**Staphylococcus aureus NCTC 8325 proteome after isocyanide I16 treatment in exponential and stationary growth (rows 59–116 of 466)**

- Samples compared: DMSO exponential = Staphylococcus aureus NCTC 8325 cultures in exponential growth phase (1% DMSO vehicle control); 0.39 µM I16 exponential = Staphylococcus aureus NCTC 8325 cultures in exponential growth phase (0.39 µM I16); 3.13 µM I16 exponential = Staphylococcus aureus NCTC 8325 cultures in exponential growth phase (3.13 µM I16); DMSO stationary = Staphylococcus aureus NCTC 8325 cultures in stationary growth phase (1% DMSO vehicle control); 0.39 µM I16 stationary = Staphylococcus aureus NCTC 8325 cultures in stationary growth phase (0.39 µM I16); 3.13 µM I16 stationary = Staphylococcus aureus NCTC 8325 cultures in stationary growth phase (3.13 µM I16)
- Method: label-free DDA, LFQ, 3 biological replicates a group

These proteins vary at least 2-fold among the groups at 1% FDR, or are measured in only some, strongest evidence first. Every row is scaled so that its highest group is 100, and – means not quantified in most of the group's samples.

Gene	Protein	DMSO exponential	0.39 µM I16 exponential	3.13 µM I16 exponential	DMSO stationary	0.39 µM I16 stationary	3.13 µM I16 stationary
arcR	HTH-type transcriptional regulator ArcR	20	10	24	54	67	100
SAOUHSC_01838	Serine protease HtrA-like	28	40	100	35	40	89
msrB	Peptide methionine sulfoxide reductase MsrB	24	32	90	38	45	100
SAOUHSC_02155	HTH gntR-type domain-containing protein	16	36	13	100	84	19
SAOUHSC_02942	Anaerobic ribonucleoside-triphosphate reductase, putative	93	100	62	53	16	16
SAOUHSC_01105	Iron-sulphur subunit of succinate dehydrogenase, putative	51	36	28	100	83	55
SAOUHSC_00584	LXG domain-containing protein	29	34	30	100	65	8
SAOUHSC_00120	UDP-N-acetylglucosamine 2-epimerase	–	–	–	100	30	8
SAOUHSC_02829	Putative NAD(P)H nitroreductase SAOUHSC_02829	25	35	55	35	52	100
SAOUHSC_00439	HTH gntR-type domain-containing protein	77	100	94	34	32	14
SAOUHSC_00749	Fe/B12 periplasmic-binding domain-containing protein	39	74	100	30	54	58
SAOUHSC_00086	Diacetyl reductase [(S)-acetoin forming]	43	35	33	100	89	69
sspP	Staphopain A	43	27	29	100	32	18
asp23	Alkaline shock protein 23	51	37	26	100	73	38
prsA	Foldase protein PrsA	26	35	100	42	31	88
SAOUHSC_03034	Arylamine N-acetyltransferase	27	39	59	41	52	100
ald1	Alanine dehydrogenase 1	63	100	65	54	64	26
SAOUHSC_02146	Peptidase C45 hydrolase domain-containing protein	21	16	9	100	81	54
SAOUHSC_00356	PepSY domain-containing protein	78	55	31	100	57	22
adh	Alcohol dehydrogenase	71	58	35	100	83	32
SAOUHSC_01130	YfcC family protein	20	33	21	59	92	100
gpmI	2,3-bisphosphoglycerate-independent phosphoglycerate mutase	86	88	100	47	40	36
SAOUHSC_00134	Uncharacterized protein	58	35	22	100	65	42
SAOUHSC_01907	Aldo_ket_red domain-containing protein	32	36	62	54	66	100
carA	Carbamoyl-phosphate synthase small chain	100	67	21	58	39	37
SAOUHSC_01138	Uncharacterized N-acetyltransferase SAOUHSC_01138	41	33	47	100	96	69
SAOUHSC_00795	Glyceraldehyde-3-phosphate dehydrogenase	87	83	100	36	39	41
SAOUHSC_00647	ABC transporter ATP-binding protein	45	32	31	100	83	52
SAOUHSC_01320	Homoserine dehydrogenase	40	10	6	100	53	10
SAOUHSC_01314	Response regulator transcription factor	–	7	24	11	14	100
SAOUHSC_02839	L-serine dehydratase	100	46	30	33	21	23
lacA	Galactose-6-phosphate isomerase subunit LacA	100	94	49	38	43	13
tdcB	L-threonine dehydratase catabolic TdcB	67	100	56	46	64	29
scn	Staphylococcal complement inhibitor	69	100	87	26	36	66
SAOUHSC_01347	Aconitate hydratase	56	40	30	100	79	42
SAOUHSC_01180	Lipoprotein	42	71	27	80	100	41
SAOUHSC_00167	Peptide ABC transporter, ATP-binding protein, putative	85	91	99	26	18	100
lacB	Galactose-6-phosphate isomerase subunit LacB	100	88	40	29	44	14
SAOUHSC_02937	Choline transporter, putative	100	70	46	28	22	12
SAOUHSC_00324	Ribosomal-protein-serine acetyltransferase, putative	26	24	29	86	100	54
SAOUHSC_02648	L-lactate permease	85	48	43	100	75	24
rot	HTH-type transcriptional regulator rot	33	100	84	35	81	86
odhA	2-oxoglutarate dehydrogenase E1 component	48	40	37	87	100	85
sle1	N-acetylmuramoyl-L-alanine amidase sle1	100	99	28	77	81	46
atl	Bifunctional autolysin	84	79	34	100	89	65
tpiA	Triosephosphate isomerase	82	86	100	48	40	36
purQ	Phosphoribosylformylglycinamidine synthase subunit PurQ	73	56	27	100	92	27
SAOUHSC_02244	Probable succinyl-diaminopimelate desuccinylase	32	25	20	100	83	75
SAOUHSC_02243	Uncharacterized leukocidin-like protein 2	28	30	39	92	74	100
rocD	Ornithine aminotransferase	32	35	44	94	100	79
mecA	Adapter protein MecA	69	68	100	37	34	21
katA	Catalase	42	47	51	84	96	100
SAOUHSC_01884	Proline dehydrogenase	33	38	53	91	100	83
odhB	Dihydrolipoyllysine-residue succinyltransferase component of 2-oxoglutarate dehydrogenase complex	49	37	35	100	100	79
SAOUHSC_02585	Lactose phosphotransferase system repressor	38	53	62	93	100	84
SAOUHSC_01415	VOC domain-containing protein	44	39	36	100	70	51
SAOUHSC_02152	ABC transporter, ATP-binding protein, putative	40	34	35	94	100	47
SAOUHSC_01584	Uncharacterized protein	52	50	35	100	92	64